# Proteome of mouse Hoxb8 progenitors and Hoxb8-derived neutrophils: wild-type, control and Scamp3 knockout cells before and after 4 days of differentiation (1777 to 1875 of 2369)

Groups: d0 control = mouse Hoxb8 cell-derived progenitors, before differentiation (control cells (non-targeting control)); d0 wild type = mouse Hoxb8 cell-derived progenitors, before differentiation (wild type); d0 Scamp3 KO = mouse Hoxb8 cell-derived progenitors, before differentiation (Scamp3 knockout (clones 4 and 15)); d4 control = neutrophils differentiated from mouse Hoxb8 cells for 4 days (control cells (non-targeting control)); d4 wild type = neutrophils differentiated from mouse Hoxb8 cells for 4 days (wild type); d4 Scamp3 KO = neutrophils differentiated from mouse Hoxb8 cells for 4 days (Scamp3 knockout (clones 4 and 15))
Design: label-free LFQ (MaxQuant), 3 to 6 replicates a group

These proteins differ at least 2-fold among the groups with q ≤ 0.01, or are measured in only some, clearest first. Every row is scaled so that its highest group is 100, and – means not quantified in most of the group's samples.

Traf3ip3 (TRAF3-interacting JNK-activating modulator): d0 control = 80, d0 wild type = 44, d0 Scamp3 KO = 51, d4 control = 99, d4 wild type = 100, d4 Scamp3 KO = 68; Pgls (6-phosphogluconolactonase): d0 control = 38, d0 wild type = 48, d0 Scamp3 KO = 41, d4 control = 66, d4 wild type = 100, d4 Scamp3 KO = 63; Pgam5 (Serine/threonine-protein phosphatase PGAM5, mitochondrial): d0 control = 75, d0 wild type = 100, d0 Scamp3 KO = 97, d4 control = 40, d4 wild type = –, d4 Scamp3 KO = 51; Tial1 (Nucleolysin TIAR): d0 control = 100, d0 wild type = 99, d0 Scamp3 KO = 96, d4 control = 49, d4 wild type = 57, d4 Scamp3 KO = 47; Siae (Sialate O-acetylesterase): d0 control = 70, d0 wild type = 83, d0 Scamp3 KO = 100, d4 control = 52, d4 wild type = 49, d4 Scamp3 KO = 47; Aars2 (Alanine--tRNA ligase, mitochondrial): d0 control = 100, d0 wild type = 79, d0 Scamp3 KO = 69, d4 control = 45, d4 wild type = –, d4 Scamp3 KO = 40; Nck2 (Cytoplasmic protein NCK2): d0 control = 100, d0 wild type = 44, d0 Scamp3 KO = 39, d4 control = –, d4 wild type = –, d4 Scamp3 KO = –; Gba1 (Lysosomal acid glucosylceramidase): d0 control = 50, d0 wild type = 48, d0 Scamp3 KO = 45, d4 control = 100, d4 wild type = 89, d4 Scamp3 KO = 66; Edc3 (Enhancer of mRNA-decapping protein 3): d0 control = 99, d0 wild type = 100, d0 Scamp3 KO = 96, d4 control = 47, d4 wild type = 49, d4 Scamp3 KO = 50; Clybl (Citramalyl-CoA lyase, mitochondrial): d0 control = 95, d0 wild type = 41, d0 Scamp3 KO = 100, d4 control = –, d4 wild type = –, d4 Scamp3 KO = 60.
Ywhaz (14-3-3 protein zeta/delta): d0 control = 43, d0 wild type = 57, d0 Scamp3 KO = 52, d4 control = 90, d4 wild type = 100, d4 Scamp3 KO = 66; Lgals3 (Galectin-3): d0 control = –, d0 wild type = –, d0 Scamp3 KO = –, d4 control = –, d4 wild type = 100, d4 Scamp3 KO = 35; Ddx49 (Probable ATP-dependent RNA helicase DDX49): d0 control = 75, d0 wild type = 63, d0 Scamp3 KO = 100, d4 control = 40, d4 wild type = –, d4 Scamp3 KO = 40; Pum1 (Pumilio homolog 1): d0 control = 100, d0 wild type = 94, d0 Scamp3 KO = 95, d4 control = 59, d4 wild type = 47, d4 Scamp3 KO = 52; Sgf29 (SAGA-associated factor 29): d0 control = 57, d0 wild type = 80, d0 Scamp3 KO = 100, d4 control = 23, d4 wild type = –, d4 Scamp3 KO = –; Stt3a (Dolichyl-diphosphooligosaccharide--protein glycosyltransferase subunit STT3A): d0 control = 49, d0 wild type = 49, d0 Scamp3 KO = 51, d4 control = 87, d4 wild type = 54, d4 Scamp3 KO = 100; Scrn3 (Secernin-3): d0 control = 35, d0 wild type = 41, d0 Scamp3 KO = 43, d4 control = 92, d4 wild type = 100, d4 Scamp3 KO = 77; Dhrs11 (Dehydrogenase/reductase SDR family member 11): d0 control = –, d0 wild type = 30, d0 Scamp3 KO = 27, d4 control = –, d4 wild type = 100, d4 Scamp3 KO = –; Etfdh (Electron transfer flavoprotein-ubiquinone oxidoreductase, mitochondrial): d0 control = 53, d0 wild type = 44, d0 Scamp3 KO = 50, d4 control = 80, d4 wild type = 76, d4 Scamp3 KO = 100; Leo1 (RNA polymerase-associated protein LEO1): d0 control = 100, d0 wild type = 86, d0 Scamp3 KO = 89, d4 control = 57, d4 wild type = 51, d4 Scamp3 KO = 42.
Acap1 (Arf-GAP with coiled-coil, ANK repeat and PH domain-containing protein 1): d0 control = 44, d0 wild type = 57, d0 Scamp3 KO = 51, d4 control = 86, d4 wild type = 100, d4 Scamp3 KO = 81; Ezr (Ezrin): d0 control = 56, d0 wild type = 42, d0 Scamp3 KO = 46, d4 control = 100, d4 wild type = 89, d4 Scamp3 KO = 63; Sec11c (Signal peptidase complex catalytic subunit SEC11C): d0 control = 42, d0 wild type = 55, d0 Scamp3 KO = 51, d4 control = 71, d4 wild type = 58, d4 Scamp3 KO = 100; Pfdn2 (Prefoldin subunit 2): d0 control = 90, d0 wild type = 93, d0 Scamp3 KO = 100, d4 control = 49, d4 wild type = 68, d4 Scamp3 KO = 46; Bnip3l (BCL2/adenovirus E1B 19 kDa protein-interacting protein 3-like): d0 control = 39, d0 wild type = –, d0 Scamp3 KO = 33, d4 control = 100, d4 wild type = 97, d4 Scamp3 KO = 85; Ube2i (SUMO-conjugating enzyme UBC9): d0 control = 100, d0 wild type = 77, d0 Scamp3 KO = 78, d4 control = 59, d4 wild type = 63, d4 Scamp3 KO = 40; Ubl5 (Ubiquitin-like protein 5): d0 control = 94, d0 wild type = 100, d0 Scamp3 KO = 92, d4 control = 54, d4 wild type = 57, d4 Scamp3 KO = 39; Mrpl58 (Large ribosomal subunit protein mL62): d0 control = 100, d0 wild type = 96, d0 Scamp3 KO = 88, d4 control = –, d4 wild type = –, d4 Scamp3 KO = 41; Arih1 (E3 ubiquitin-protein ligase ARIH1): d0 control = 82, d0 wild type = 100, d0 Scamp3 KO = 93, d4 control = 57, d4 wild type = 57, d4 Scamp3 KO = 45; Irak1 (Interleukin-1 receptor-associated kinase 1): d0 control = –, d0 wild type = 22, d0 Scamp3 KO = 43, d4 control = –, d4 wild type = 62, d4 Scamp3 KO = 100.
Tmed5 (Transmembrane emp24 domain-containing protein 5): d0 control = 54, d0 wild type = 50, d0 Scamp3 KO = 49, d4 control = 86, d4 wild type = 68, d4 Scamp3 KO = 100; Ppp4r1 (Serine/threonine-protein phosphatase 4 regulatory subunit 1): d0 control = 62, d0 wild type = 46, d0 Scamp3 KO = 45, d4 control = 100, d4 wild type = 81, d4 Scamp3 KO = 86; Sco2 (Protein SCO2 homolog, mitochondrial): d0 control = 84, d0 wild type = 100, d0 Scamp3 KO = 78, d4 control = –, d4 wild type = –, d4 Scamp3 KO = 34; Eps15 (Epidermal growth factor receptor substrate 15): d0 control = 45, d0 wild type = 49, d0 Scamp3 KO = 53, d4 control = 86, d4 wild type = 100, d4 Scamp3 KO = 84; Ndufb4 (NADH dehydrogenase [ubiquinone] 1 beta subcomplex subunit 4): d0 control = 100, d0 wild type = 59, d0 Scamp3 KO = 70, d4 control = 54, d4 wild type = 30, d4 Scamp3 KO = 79; Eif4a2 (Eukaryotic initiation factor 4A-II): d0 control = 34, d0 wild type = 48, d0 Scamp3 KO = 41, d4 control = 86, d4 wild type = 100, d4 Scamp3 KO = 45; Nt5c2 (Cytosolic purine 5'-nucleotidase): d0 control = 54, d0 wild type = 58, d0 Scamp3 KO = 45, d4 control = 98, d4 wild type = 100, d4 Scamp3 KO = 78; Nbas (Neuroblastoma amplified sequence): d0 control = 63, d0 wild type = 46, d0 Scamp3 KO = 58, d4 control = 89, d4 wild type = 52, d4 Scamp3 KO = 100; Tm9sf3 (Transmembrane 9 superfamily member 3): d0 control = 49, d0 wild type = 51, d0 Scamp3 KO = 51, d4 control = 99, d4 wild type = 65, d4 Scamp3 KO = 100; Mtarc2 (Mitochondrial amidoxime reducing component 2): d0 control = 100, d0 wild type = 61, d0 Scamp3 KO = 78, d4 control = 71, d4 wild type = 37, d4 Scamp3 KO = 78.
Spg21 (Maspardin): d0 control = 64, d0 wild type = 50, d0 Scamp3 KO = 43, d4 control = 81, d4 wild type = 97, d4 Scamp3 KO = 100; Gstz1 (Maleylacetoacetate isomerase): d0 control = 68, d0 wild type = 39, d0 Scamp3 KO = 53, d4 control = 100, d4 wild type = 53, d4 Scamp3 KO = 68; Nomo1 (BOS complex subunit NOMO1): d0 control = 51, d0 wild type = 50, d0 Scamp3 KO = 56, d4 control = 76, d4 wild type = 56, d4 Scamp3 KO = 100; Naxe (NAD(P)H-hydrate epimerase): d0 control = 45, d0 wild type = 55, d0 Scamp3 KO = 50, d4 control = 63, d4 wild type = 100, d4 Scamp3 KO = 75; Comtd1 (Catechol O-methyltransferase domain-containing protein 1): d0 control = 25, d0 wild type = 25, d0 Scamp3 KO = 36, d4 control = 100, d4 wild type = 42, d4 Scamp3 KO = 51; Txn (Thioredoxin): d0 control = 49, d0 wild type = 41, d0 Scamp3 KO = 40, d4 control = 93, d4 wild type = 100, d4 Scamp3 KO = 69; Fus (RNA-binding protein FUS): d0 control = 91, d0 wild type = 100, d0 Scamp3 KO = 74, d4 control = 49, d4 wild type = 52, d4 Scamp3 KO = 46; Ago2 (Protein argonaute-2): d0 control = 50, d0 wild type = 55, d0 Scamp3 KO = 50, d4 control = 78, d4 wild type = 100, d4 Scamp3 KO = 69; Slc4a1ap (Solute carrier family 4 (anion exchanger), member 1, adaptor protein): d0 control = 68, d0 wild type = 84, d0 Scamp3 KO = 100, d4 control = 34, d4 wild type = 51, d4 Scamp3 KO = 46; Zc3h11a (Zinc finger CCCH domain-containing protein 11A): d0 control = 100, d0 wild type = 58, d0 Scamp3 KO = 70, d4 control = 40, d4 wild type = 43, d4 Scamp3 KO = 50.
Faf1 (FAS-associated factor 1): d0 control = 89, d0 wild type = 96, d0 Scamp3 KO = 100, d4 control = 52, d4 wild type = 43, d4 Scamp3 KO = 41; Clasp2 (CLIP-associating protein 2): d0 control = 91, d0 wild type = 100, d0 Scamp3 KO = 97, d4 control = 53, d4 wild type = 52, d4 Scamp3 KO = 49; Noc3l (Nucleolar complex protein 3 homolog): d0 control = 100, d0 wild type = 92, d0 Scamp3 KO = 100, d4 control = –, d4 wild type = –, d4 Scamp3 KO = 43; Tomm5 (Mitochondrial import receptor subunit TOM5 homolog): d0 control = 100, d0 wild type = 74, d0 Scamp3 KO = 78, d4 control = 32, d4 wild type = 50, d4 Scamp3 KO = 45; Osgep (tRNA N6-adenosine threonylcarbamoyltransferase): d0 control = 100, d0 wild type = 97, d0 Scamp3 KO = 99, d4 control = 39, d4 wild type = 55, d4 Scamp3 KO = 66; Ralgapb (Ral GTPase-activating protein subunit beta): d0 control = 47, d0 wild type = 55, d0 Scamp3 KO = 47, d4 control = 83, d4 wild type = 91, d4 Scamp3 KO = 100; Nkiras2 (NF-kappa-B inhibitor-interacting Ras-like protein 2): d0 control = 37, d0 wild type = 44, d0 Scamp3 KO = 40, d4 control = –, d4 wild type = 100, d4 Scamp3 KO = 75; Cfl1 (Cofilin-1): d0 control = 44, d0 wild type = 51, d0 Scamp3 KO = 44, d4 control = 82, d4 wild type = 100, d4 Scamp3 KO = 71; Dis3 (Exosome complex exonuclease RRP44): d0 control = 90, d0 wild type = 81, d0 Scamp3 KO = 100, d4 control = 49, d4 wild type = 51, d4 Scamp3 KO = 59; Copg2 (Coatomer subunit gamma-2): d0 control = 49, d0 wild type = 52, d0 Scamp3 KO = 54, d4 control = 87, d4 wild type = 100, d4 Scamp3 KO = 86.
Ampd2 (AMP deaminase 2): d0 control = 48, d0 wild type = 50, d0 Scamp3 KO = 53, d4 control = 96, d4 wild type = 100, d4 Scamp3 KO = 73; Tor2a (Torsin-2A): d0 control = –, d0 wild type = 31, d0 Scamp3 KO = 27, d4 control = 49, d4 wild type = 42, d4 Scamp3 KO = 100; Vps35l (VPS35 endosomal protein-sorting factor-like): d0 control = 57, d0 wild type = 47, d0 Scamp3 KO = 48, d4 control = 78, d4 wild type = 69, d4 Scamp3 KO = 100; Exog (Nuclease EXOG, mitochondrial): d0 control = 50, d0 wild type = 34, d0 Scamp3 KO = 45, d4 control = 100, d4 wild type = 90, d4 Scamp3 KO = 53; Rps26 (Small ribosomal subunit protein eS26): d0 control = 88, d0 wild type = 80, d0 Scamp3 KO = 100, d4 control = 78, d4 wild type = 43, d4 Scamp3 KO = 52; Synj2bp (Synaptojanin-2-binding protein): d0 control = 75, d0 wild type = 49, d0 Scamp3 KO = 48, d4 control = 100, d4 wild type = 51, d4 Scamp3 KO = 75; Tram1 (Translocating chain-associated membrane protein 1): d0 control = 38, d0 wild type = 45, d0 Scamp3 KO = 37, d4 control = 75, d4 wild type = 46, d4 Scamp3 KO = 100; Sdcbp (Syntenin-1): d0 control = 79, d0 wild type = 68, d0 Scamp3 KO = 68, d4 control = 100, d4 wild type = 66, d4 Scamp3 KO = 41; Exosc4 (Exosome complex component RRP41): d0 control = 86, d0 wild type = 100, d0 Scamp3 KO = 98, d4 control = 47, d4 wild type = 73, d4 Scamp3 KO = 53; Diablo (Diablo IAP-binding mitochondrial protein): d0 control = 72, d0 wild type = 100, d0 Scamp3 KO = 68, d4 control = –, d4 wild type = 38, d4 Scamp3 KO = 33.
Utp14a (U3 small nucleolar RNA-associated protein 14 homolog A): d0 control = 97, d0 wild type = 91, d0 Scamp3 KO = 100, d4 control = –, d4 wild type = –, d4 Scamp3 KO = 38; Gale (UDP-glucose 4-epimerase): d0 control = –, d0 wild type = 32, d0 Scamp3 KO = –, d4 control = 65, d4 wild type = 100, d4 Scamp3 KO = 80; Fhl3 (Four and a half LIM domains protein 3): d0 control = 60, d0 wild type = 48, d0 Scamp3 KO = 44, d4 control = 100, d4 wild type = 85, d4 Scamp3 KO = 64; Eif3m (Eukaryotic translation initiation factor 3 subunit M): d0 control = 82, d0 wild type = 88, d0 Scamp3 KO = 100, d4 control = 53, d4 wild type = 52, d4 Scamp3 KO = 50; Ndc1 (Nucleoporin NDC1): d0 control = 100, d0 wild type = 80, d0 Scamp3 KO = 78, d4 control = 38, d4 wild type = 35, d4 Scamp3 KO = 55; Ndufb1 (NADH dehydrogenase [ubiquinone] 1 beta subcomplex subunit 1): d0 control = 100, d0 wild type = 96, d0 Scamp3 KO = 77, d4 control = 81, d4 wild type = 26, d4 Scamp3 KO = 65; Ywhah (14-3-3 protein eta): d0 control = 40, d0 wild type = 48, d0 Scamp3 KO = 62, d4 control = 89, d4 wild type = 100, d4 Scamp3 KO = 90; Rbm5 (RNA-binding protein 5): d0 control = 96, d0 wild type = 100, d0 Scamp3 KO = 90, d4 control = 42, d4 wild type = 55, d4 Scamp3 KO = 44; Mrps22 (Small ribosomal subunit protein mS22): d0 control = 100, d0 wild type = 94, d0 Scamp3 KO = 100, d4 control = 54, d4 wild type = 39, d4 Scamp3 KO = 57; Bid (BH3-interacting domain death agonist): d0 control = 86, d0 wild type = 100, d0 Scamp3 KO = 78, d4 control = 45, d4 wild type = 68, d4 Scamp3 KO = 39.
Dld (Dihydrolipoyl dehydrogenase, mitochondrial): d0 control = 65, d0 wild type = 48, d0 Scamp3 KO = 49, d4 control = 100, d4 wild type = 70, d4 Scamp3 KO = 77; Otulinl (Inactive ubiquitin thioesterase OTULINL): d0 control = –, d0 wild type = 39, d0 Scamp3 KO = 30, d4 control = 44, d4 wild type = 56, d4 Scamp3 KO = 100; Tbl1x (F-box-like/WD repeat-containing protein TBL1X): d0 control = 92, d0 wild type = 100, d0 Scamp3 KO = 94, d4 control = 52, d4 wild type = 68, d4 Scamp3 KO = 46; Cad (Multifunctional protein CAD): d0 control = 83, d0 wild type = 87, d0 Scamp3 KO = 100, d4 control = 59, d4 wild type = 43, d4 Scamp3 KO = 79; Cers5 (Ceramide synthase 5): d0 control = 42, d0 wild type = 50, d0 Scamp3 KO = 54, d4 control = 71, d4 wild type = 58, d4 Scamp3 KO = 100; Taf6 (Transcription initiation factor TFIID subunit 6): d0 control = 46, d0 wild type = 54, d0 Scamp3 KO = 51, d4 control = –, d4 wild type = 100, d4 Scamp3 KO = 77; Suz12 (Polycomb protein Suz12): d0 control = 100, d0 wild type = 87, d0 Scamp3 KO = 73, d4 control = 48, d4 wild type = 37, d4 Scamp3 KO = 39; Esf1 (ESF1 homolog): d0 control = 99, d0 wild type = 65, d0 Scamp3 KO = 100, d4 control = 30, d4 wild type = 58, d4 Scamp3 KO = 44; Riok3 (Serine/threonine-protein kinase RIO3): d0 control = 43, d0 wild type = 39, d0 Scamp3 KO = 44, d4 control = 77, d4 wild type = 68, d4 Scamp3 KO = 100; Epb41l2 (Band 4.1-like protein 2): d0 control = 40, d0 wild type = 44, d0 Scamp3 KO = 100, d4 control = –, d4 wild type = –, d4 Scamp3 KO = 86.
Asrgl1 (Isoaspartyl peptidase/L-asparaginase): d0 control = 100, d0 wild type = 81, d0 Scamp3 KO = 87, d4 control = 48, d4 wild type = 47, d4 Scamp3 KO = 38; Ndufa7 (NADH dehydrogenase [ubiquinone] 1 alpha subcomplex subunit 7): d0 control = 84, d0 wild type = 40, d0 Scamp3 KO = 100, d4 control = 26, d4 wild type = 48, d4 Scamp3 KO = 67; Nt5e (5'-nucleotidase): d0 control = 27, d0 wild type = –, d0 Scamp3 KO = 29, d4 control = –, d4 wild type = –, d4 Scamp3 KO = 100; Ifih1 (Interferon-induced helicase C domain-containing protein 1): d0 control = 73, d0 wild type = 37, d0 Scamp3 KO = 56, d4 control = 100, d4 wild type = –, d4 Scamp3 KO = 40; Vbp1 (Prefoldin subunit 3): d0 control = 100, d0 wild type = 96, d0 Scamp3 KO = 94, d4 control = 60, d4 wild type = 61, d4 Scamp3 KO = 50; Q9D937 (Uncharacterized protein C11orf98 homolog): d0 control = 91, d0 wild type = 79, d0 Scamp3 KO = 100, d4 control = 36, d4 wild type = 44, d4 Scamp3 KO = 57; Agk (Acylglycerol kinase, mitochondrial): d0 control = 85, d0 wild type = 92, d0 Scamp3 KO = 100, d4 control = 40, d4 wild type = 43, d4 Scamp3 KO = 76; D17h6s53e (Uncharacterized protein C6orf47 homolog): d0 control = 48, d0 wild type = 43, d0 Scamp3 KO = 44, d4 control = 80, d4 wild type = –, d4 Scamp3 KO = 100; Ykt6 (Synaptobrevin homolog YKT6): d0 control = 48, d0 wild type = 53, d0 Scamp3 KO = 53, d4 control = 98, d4 wild type = 100, d4 Scamp3 KO = 70.